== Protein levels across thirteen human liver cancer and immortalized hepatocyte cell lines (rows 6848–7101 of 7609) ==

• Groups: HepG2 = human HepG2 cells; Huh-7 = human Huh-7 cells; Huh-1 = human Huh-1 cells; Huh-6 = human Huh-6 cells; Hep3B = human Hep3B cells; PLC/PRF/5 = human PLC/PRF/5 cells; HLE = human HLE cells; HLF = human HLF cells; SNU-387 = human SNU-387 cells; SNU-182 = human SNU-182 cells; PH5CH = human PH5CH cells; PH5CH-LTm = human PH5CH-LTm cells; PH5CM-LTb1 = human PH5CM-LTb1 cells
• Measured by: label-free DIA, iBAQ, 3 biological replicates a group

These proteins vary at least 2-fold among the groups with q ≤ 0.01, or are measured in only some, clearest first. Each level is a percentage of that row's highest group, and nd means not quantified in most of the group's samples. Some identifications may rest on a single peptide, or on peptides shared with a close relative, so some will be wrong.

gene_name,HepG2,Huh-7,Huh-1,Huh-6,Hep3B,PLC/PRF/5,HLE,HLF,SNU-387,SNU-182,PH5CH,PH5CH-LTm,PH5CM-LTb1
RPAIN,32,nd,48,45,55,19,53,65,nd,36,100,22,16
STAT5A,100,63,90,69,79,61,49,49,96,88,61,81,98
KAT6A,36,61,30,31,60,31,54,39,nd,35,100,71,87
RFFL,34,34,100,37,14,33,nd,nd,nd,nd,nd,nd,nd
SNRNP27,100,93,86,74,86,77,73,78,56,86,79,29,31
RBM26,75,93,60,78,66,92,35,61,93,70,80,100,91
RPL4,93,78,86,97,75,100,77,92,50,87,72,86,86
TUBGCP4,49,63,100,33,82,48,54,33,73,46,76,64,68
PMEPA1,nd,nd,nd,nd,nd,nd,nd,nd,100,56,20,nd,nd
CHMP1B,37,90,81,22,39,37,42,48,64,98,100,62,80
TBL1X,49,100,57,73,63,49,62,62,61,51,54,53,39
FAM222B,nd,nd,nd,nd,14,nd,93,nd,nd,nd,nd,94,100
INTS4,84,55,47,59,69,53,80,80,70,41,64,97,100
CHCHD4,59,71,73,37,93,35,70,31,100,65,63,98,97
EIF2AK1,42,26,nd,nd,59,nd,33,42,47,35,84,100,83
ZMYND8,85,69,65,100,95,59,70,72,42,48,62,62,45
KCTD2,nd,nd,23,nd,nd,nd,70,nd,nd,34,55,100,95
SAP18,100,70,77,56,69,61,54,53,45,59,74,93,86
VPS18,61,48,56,64,73,83,69,66,54,100,65,80,80
PRPF18,63,70,74,100,52,74,79,84,30,54,64,35,38
CARD6,nd,nd,100,nd,nd,nd,nd,nd,37,nd,21,18,nd
UBR3,77,100,69,44,40,56,41,25,75,36,55,71,59
CACNA2D1,nd,nd,nd,nd,nd,nd,43,38,nd,42,74,100,52
AP5Z1,52,43,65,72,100,49,88,62,78,60,92,77,79
DHRS13,27,44,55,46,46,100,14,44,34,32,38,37,41
ZNF891,51,78,53,53,20,100,41,34,34,26,15,30,36
LSM14A,48,78,54,46,71,40,63,82,70,100,52,70,60
ALS2,47,77,36,44,88,50,87,71,82,70,79,100,78
PGS1,78,44,61,52,46,61,68,68,60,100,40,43,40
MOB2,54,40,47,64,72,51,58,48,89,54,57,100,88
EIF2S3B,48,37,60,62,40,100,61,62,35,61,43,51,48
SPPL2B,36,84,19,17,100,15,18,24,36,22,30,nd,nd
WDR18,70,63,82,72,100,48,67,74,64,50,79,98,98
CDC40,78,92,95,67,80,85,89,100,61,100,57,45,55
TARBP2,55,98,85,65,88,79,71,77,44,100,48,69,95
BANP,77,95,50,59,64,25,74,47,70,40,100,85,74
GTPBP2,61,29,40,30,100,72,71,55,99,46,45,63,50
SPAG7,62,100,69,82,69,61,52,74,49,44,69,85,92
FAM219B,68,90,nd,nd,100,51,93,85,96,71,29,nd,23
TRDN,nd,19,nd,nd,nd,nd,nd,nd,13,nd,28,45,100
HDAC8,56,49,100,72,54,97,32,37,54,91,41,24,22
GPN2,32,32,40,67,28,nd,100,94,50,48,45,37,23
TM9SF3,68,51,83,52,50,47,62,70,100,78,59,60,52
DCAF4L2,nd,23,nd,nd,nd,44,100,50,nd,nd,nd,nd,nd
SNX2,50,57,44,65,37,54,100,59,83,59,36,46,49
SMARCE1,59,65,53,60,53,54,100,76,46,60,58,56,51
BTAF1,70,65,100,80,52,78,68,78,37,67,91,82,76
POLR2J,29,100,28,37,75,34,88,34,67,52,73,26,23
BRCC3,68,58,76,80,46,100,100,89,93,53,78,77,74
GLYR1,73,67,66,100,58,52,73,84,63,60,63,49,37
DSC2,82,55,nd,100,65,nd,nd,nd,35,27,nd,nd,nd
RNF149,95,92,19,66,24,52,32,18,46,26,21,87,100
RAPGEF2,52,100,41,33,53,50,87,51,60,18,51,26,32
CLASP1,53,55,36,41,69,71,35,31,57,88,69,79,100
PMM1,85,60,43,63,40,100,43,54,52,40,40,49,44
ZNF512,65,39,40,75,nd,40,44,51,55,100,55,43,42
TSPAN15,nd,nd,27,34,nd,44,nd,nd,100,nd,70,37,81
RPL10,89,68,95,98,75,100,84,91,40,84,77,61,62
YRDC,35,32,67,100,37,52,51,40,48,49,49,48,59
MIEF1,100,43,57,63,73,55,49,57,38,62,73,64,52
NFIL3,100,95,nd,21,86,46,65,nd,nd,nd,28,nd,nd
MT-CO3,92,55,36,51,48,71,40,44,77,59,66,98,100
BHLHA15,37,36,100,nd,23,79,nd,nd,nd,nd,nd,nd,nd
CMIP,81,100,34,41,52,53,90,81,49,82,57,34,42
MBIP,61,69,51,33,58,32,72,39,78,65,66,100,88
CHST7,nd,nd,nd,nd,nd,nd,79,100,nd,nd,nd,20,nd
FAM114A2,34,47,40,45,45,68,100,56,92,69,65,75,70
HSP90AA5P,14,nd,16,38,nd,29,nd,31,nd,100,nd,nd,nd
KCT2,55,67,37,40,13,28,57,30,64,28,51,27,100
SDHC,81,33,53,32,24,100,nd,83,nd,67,38,nd,nd
ZNF460,100,36,38,23,24,26,nd,54,nd,56,nd,nd,nd
CNOT10,71,64,100,66,57,61,55,58,37,40,49,31,49
CHMP4C,41,82,16,55,100,75,40,48,41,84,38,28,28
ZBTB40,nd,42,60,77,66,nd,21,100,nd,53,nd,nd,nd
PIAS2,48,94,35,50,62,33,51,34,37,48,65,100,75
SIKE1,24,37,nd,33,41,nd,91,37,94,88,92,100,94
DYRK1B,nd,nd,nd,nd,100,18,nd,nd,nd,86,nd,nd,nd
CERCAM,nd,16,nd,nd,nd,35,nd,36,nd,100,nd,nd,46
WDR35,31,30,nd,nd,32,35,98,96,41,100,53,nd,nd
EMC6,17,36,47,44,25,24,77,53,56,45,39,84,100
MAPK1IP1L,20,67,48,nd,42,nd,62,42,79,43,68,89,100
MELK,22,100,59,87,90,41,45,56,95,21,88,57,99
VPS16,55,42,57,64,63,63,57,78,51,100,58,63,67
HSPA9,77,58,77,50,44,79,91,47,47,37,54,85,100
PARP10,41,nd,51,nd,nd,nd,36,38,65,nd,65,87,100
LATS1,28,51,40,25,65,44,20,35,88,100,60,82,85
RHBDD1,nd,nd,28,nd,nd,33,nd,nd,100,42,23,nd,nd
POLE2,24,41,62,22,22,28,100,92,nd,nd,64,nd,nd
SSR1,51,43,45,40,63,100,47,34,69,38,38,53,42
MRPS6,91,59,63,88,69,61,69,69,47,70,100,86,79
PHRF1,81,38,85,67,100,52,86,80,61,61,70,62,77
UROD,90,81,100,92,51,78,49,59,65,75,49,49,44
TOMM22,100,72,80,79,98,70,66,70,49,56,54,63,60
ALKBH6,100,42,49,29,44,36,36,32,35,32,24,30,34
KAT7,86,66,98,100,77,70,61,100,37,50,75,66,56
ARL6IP1,36,73,24,29,66,61,72,57,63,100,57,25,19
GLRX5,84,78,27,35,57,59,80,30,100,78,63,70,82
DCTN5,60,58,48,48,74,55,79,59,100,44,73,98,89
SF3B5,49,100,48,34,93,30,79,52,69,87,90,64,44
HAUS2,41,75,35,80,70,35,55,53,54,68,100,65,96
TOR2A,94,59,37,100,80,46,19,52,27,47,86,nd,34
SLC27A4,56,70,100,99,49,88,61,53,55,59,66,64,64
PDZD7,nd,nd,nd,21,nd,nd,nd,nd,nd,nd,nd,nd,100
PPBP,24,nd,nd,33,nd,19,nd,nd,nd,nd,nd,100,80
EIF4A1,60,79,100,81,79,61,60,94,42,49,83,73,80
HAX1,67,58,99,46,61,97,54,47,56,100,53,47,55
CAB39,71,91,53,64,93,44,32,60,100,56,62,70,70
CIRBP,100,56,42,57,84,42,44,63,56,79,49,54,57
OSBPL11,45,100,68,85,91,58,68,75,48,69,71,88,90
PARP14,36,52,36,100,33,17,22,64,63,14,60,57,87
CSNK1G2,78,82,36,29,100,33,48,49,87,41,53,70,67
UNC119B,68,64,50,100,95,49,58,77,52,86,66,64,61
AHI1,nd,66,47,38,51,34,100,75,44,30,84,71,94
INSL6,35,78,37,30,18,51,26,28,45,43,22,100,nd
PALS1,46,55,62,89,54,61,70,89,53,95,97,88,100
FAM241A,70,51,100,57,44,61,63,nd,85,28,27,nd,nd
KLC4,100,54,55,48,51,65,58,56,97,74,75,70,59
GOSR2,40,57,51,74,79,58,70,46,100,60,39,46,38
ENY2,71,61,74,67,100,61,48,63,28,65,77,35,32
FIP1L1,92,86,67,85,100,62,76,79,47,56,69,74,75
SLC25A30,49,nd,nd,44,nd,66,100,72,nd,nd,24,53,58
MTRF1L,100,30,55,24,36,43,35,28,nd,47,nd,18,nd
GGA3,63,81,48,52,100,59,51,51,71,74,61,91,85
TEAD3,97,35,27,100,44,34,34,94,nd,76,49,28,nd
SAR1A,75,64,100,94,48,95,72,74,83,82,73,79,81
QRICH1,52,88,86,80,45,53,100,80,40,89,58,71,65
WWC3,nd,nd,nd,44,39,56,nd,nd,100,43,32,23,nd
TAF12,63,67,100,88,68,47,59,68,25,19,49,34,37
CHCHD10,40,13,55,61,nd,100,nd,nd,nd,nd,nd,nd,nd
ARNT,48,36,87,45,91,93,71,100,34,51,50,42,54
ZEB1,41,54,52,nd,nd,28,65,41,98,36,23,100,47
USP36,100,66,89,63,34,42,97,49,29,39,51,44,60
LRRC8A,53,100,62,69,53,48,38,39,61,66,84,68,79
FILIP1,35,27,23,41,43,36,100,49,26,37,18,57,43
FGFR1OP2,22,nd,25,nd,nd,nd,35,nd,nd,nd,49,91,100
TUBGCP2,49,51,72,57,50,58,49,63,100,65,68,84,91
STAT3,100,45,64,54,69,78,55,75,92,81,66,59,64
MRTFB,74,44,48,54,66,43,62,70,51,52,93,100,96
FIZ1,44,45,49,51,100,46,48,65,nd,50,30,35,28
TNPO2,73,63,35,49,78,34,38,50,66,79,88,90,100
ATG4A,28,59,45,41,73,89,60,34,65,100,52,70,80
IPO13,35,47,68,44,64,42,83,80,100,67,41,48,36
TENT4B,73,75,100,70,38,60,80,65,48,43,47,67,65
TMX2,36,100,39,48,29,58,41,36,18,31,25,28,32
ORC2,79,100,71,64,100,87,92,95,46,57,69,73,82
PARN,100,37,43,57,51,69,34,66,39,58,50,44,50
MLXIP,33,25,77,57,51,100,34,68,86,62,95,nd,nd
KIAA1958,100,73,nd,80,67,nd,37,18,nd,nd,nd,nd,nd
NOP53,100,47,100,81,40,80,83,73,37,40,45,63,39
UBE2I,75,82,81,50,90,74,100,85,95,91,92,67,69
SLC38A3,100,44,nd,27,28,nd,nd,nd,nd,nd,nd,nd,nd
NSUN2,67,45,84,100,85,69,57,80,51,93,64,67,64
B4GALT5,36,nd,100,81,25,51,99,95,99,92,59,47,95
SNAPC4,36,100,44,89,79,nd,58,55,nd,42,79,88,99
ORAI1,34,nd,94,25,nd,38,77,100,nd,nd,69,nd,nd
CCND3,nd,nd,nd,nd,nd,nd,55,26,nd,100,68,50,69
CEP20,29,24,nd,28,27,25,85,60,nd,nd,74,100,81
DYNLT2B,nd,58,18,90,31,63,76,97,74,100,100,nd,nd
POM121C,70,69,81,87,90,52,50,51,76,92,100,95,73
MPDU1,62,52,100,60,71,55,33,55,49,46,46,65,65
COQ7,100,41,92,77,81,93,68,65,94,70,79,82,93
UFD1,42,34,45,40,83,62,100,49,77,55,58,69,66
KIF4B,nd,nd,23,100,nd,nd,nd,87,nd,nd,50,nd,nd
NME3,16,36,56,nd,36,48,17,100,100,48,25,26,38
HDAC2,74,100,71,81,95,65,73,87,40,70,77,59,52
GNL1,42,41,34,49,49,55,48,37,100,57,56,77,71
ZMYM3,66,100,68,73,82,68,66,62,18,80,79,31,34
BRK1,24,60,33,20,27,23,100,41,66,29,50,21,nd
ANAPC1,54,54,50,63,52,100,39,49,48,47,49,51,43
ANKRD49,22,35,48,71,100,57,66,51,nd,93,51,nd,nd
RBMX2,46,65,68,75,54,53,89,86,70,29,77,100,91
PIK3R4,68,57,60,68,74,71,48,57,100,80,79,81,88
ZNF696,nd,21,41,62,31,28,23,22,nd,31,45,100,93
RAD54L2,57,77,49,95,71,43,84,64,nd,100,61,48,57
FUS,77,67,73,71,97,49,71,69,66,84,100,62,58
ZCCHC13,71,63,60,100,43,44,27,57,nd,36,19,38,nd
LRRC8D,100,45,73,14,84,44,77,54,37,nd,51,39,93
HTT,83,100,31,61,95,98,50,56,41,53,74,43,46
POP4,66,40,100,62,60,57,48,49,34,66,47,40,33
MAPT,34,39,41,28,55,26,79,34,51,59,81,100,84
TTL,99,100,87,41,50,78,50,41,60,79,95,41,63
MAEA,58,39,31,50,48,54,55,100,23,37,51,42,39
FDX1,59,33,51,100,31,51,59,32,49,29,38,65,54
ANP32A,72,75,82,62,100,76,53,47,56,73,55,94,86
HAUS5,40,100,48,54,68,42,60,66,63,53,61,70,82
TMEM242,100,38,30,26,27,30,nd,28,nd,87,21,nd,nd
RBM7,74,44,68,70,59,74,100,89,84,68,64,97,79
MYD88,83,90,100,84,75,55,61,46,87,nd,65,59,49
MLLT3,nd,nd,nd,16,nd,nd,22,23,nd,nd,nd,23,100
CLASRP,52,39,42,45,49,51,68,46,40,56,67,100,86
MRPL10,87,59,100,68,60,82,88,93,47,56,56,57,56
TAF6,67,66,92,56,62,41,100,78,56,40,73,62,56
TCF20,66,39,50,100,78,37,36,40,21,26,75,29,40
AP4B1,55,23,43,39,31,88,32,46,16,36,55,62,100
MIS12,58,58,72,50,64,40,58,63,84,33,100,81,100
RGP1,58,76,23,50,60,69,30,38,69,100,41,31,72
ELOA,81,nd,57,100,38,52,65,73,49,66,51,49,59
TMED8,42,29,49,53,48,62,69,69,46,88,76,90,100
COG4,95,83,53,61,48,93,52,66,100,71,68,74,69
STEEP1,68,41,78,45,63,36,60,59,47,84,96,95,100
ZNHIT6,67,57,36,75,30,48,100,64,50,61,59,65,77
CASC3,81,91,58,58,48,36,70,85,37,62,100,28,63
PRPF38B,83,56,77,69,71,62,50,55,56,61,82,80,100
ZC3H12A,nd,100,64,57,54,22,18,16,57,36,54,40,38
ADO,69,63,50,51,60,41,77,69,47,90,100,99,91
RNF2,73,70,53,83,72,65,96,100,48,71,71,68,58
MSANTD7,38,56,nd,72,25,nd,29,29,61,nd,100,91,83
RPS6KB1,84,39,44,33,100,50,54,40,53,84,48,40,39
TMX1,65,68,83,50,49,67,67,76,83,54,77,100,92
FAM168A,40,57,33,32,54,32,100,64,93,84,61,39,34
RBM12B,45,50,79,44,45,46,62,73,29,100,57,55,59
SELENOK,100,49,37,84,41,74,27,31,nd,62,18,nd,nd
NUP62,82,100,96,82,100,65,85,83,79,82,98,52,43
ERH,48,80,52,38,74,25,82,36,89,67,96,100,87
NIF3L1,84,65,78,77,75,91,60,60,82,100,69,65,48
ZFPL1,53,40,66,56,68,46,51,46,100,46,65,57,56
XXYLT1,75,31,26,55,96,88,26,42,30,100,64,68,51
ATXN2L,78,78,57,74,80,70,100,71,58,41,75,93,96
LIN54,68,90,45,39,64,61,80,100,67,52,59,25,30
SRFBP1,38,37,55,42,38,37,100,52,44,84,37,61,59
PGP,34,74,100,44,64,83,85,93,53,50,44,41,39
PCGF2,100,nd,nd,38,89,79,28,74,nd,32,41,nd,nd
MRPL2,100,54,89,72,60,62,74,66,71,70,58,47,59
NCSTN,56,54,41,63,74,100,64,52,62,43,67,70,66
DEGS1,19,28,37,39,25,54,48,100,22,72,34,20,30
USP30,62,34,54,17,62,44,94,47,100,55,60,nd,29
ZCRB1,49,68,51,29,44,82,100,63,48,57,52,63,83
ARK2N,61,52,53,64,30,53,78,72,21,100,87,69,56
DLGAP4,83,84,74,62,82,40,40,100,77,63,60,37,28
CMTR1,100,51,53,48,71,55,70,62,52,56,56,46,47
VIPAS39,78,55,50,57,64,65,47,38,85,100,40,43,53
ASH2L,90,100,55,64,83,51,64,58,48,72,77,81,70
FMO1,nd,nd,31,100,31,14,nd,nd,nd,nd,nd,nd,nd
KHDC4,58,97,65,57,100,68,56,61,34,54,67,43,70
CDYL,65,18,49,47,44,26,80,74,28,100,49,43,40
AP3B2,61,79,68,44,46,76,53,58,100,60,33,48,55
CHID1,52,19,92,100,90,32,36,32,33,43,23,27,34
BRWD1,91,100,85,77,51,52,22,59,nd,61,85,nd,nd
CAPN9,15,nd,100,nd,nd,17,nd,20,nd,nd,nd,nd,nd
MRPL23,100,65,72,78,67,55,65,46,58,64,70,79,84
PTK2,44,62,65,46,53,40,85,55,52,58,61,92,100
MPP2,35,97,91,64,100,48,40,50,36,93,77,71,52
ZMYM4,55,77,40,86,67,47,68,75,52,77,75,100,96
RPA3,46,69,64,46,45,59,100,90,58,73,72,58,68
TGFBRAP1,100,24,48,46,34,88,44,53,39,52,26,20,20
GAP43,48,59,43,45,77,44,58,50,83,65,71,100,88
GABPB1,66,49,64,100,43,46,41,35,nd,44,57,70,85
NRF1,53,55,48,51,46,42,57,42,100,48,73,89,97
RSRC1,75,68,92,85,87,89,46,62,23,64,100,69,44
ATP8B1,29,nd,24,nd,20,43,62,100,29,nd,21,45,46
ADAT3,67,95,50,34,100,46,70,62,nd,nd,33,nd,nd
MRPL21,100,47,80,68,67,62,48,58,44,54,58,59,75
ITSN2,40,46,43,100,26,62,55,53,63,90,42,32,41
INTS8,27,16,33,59,26,100,27,69,23,17,85,50,44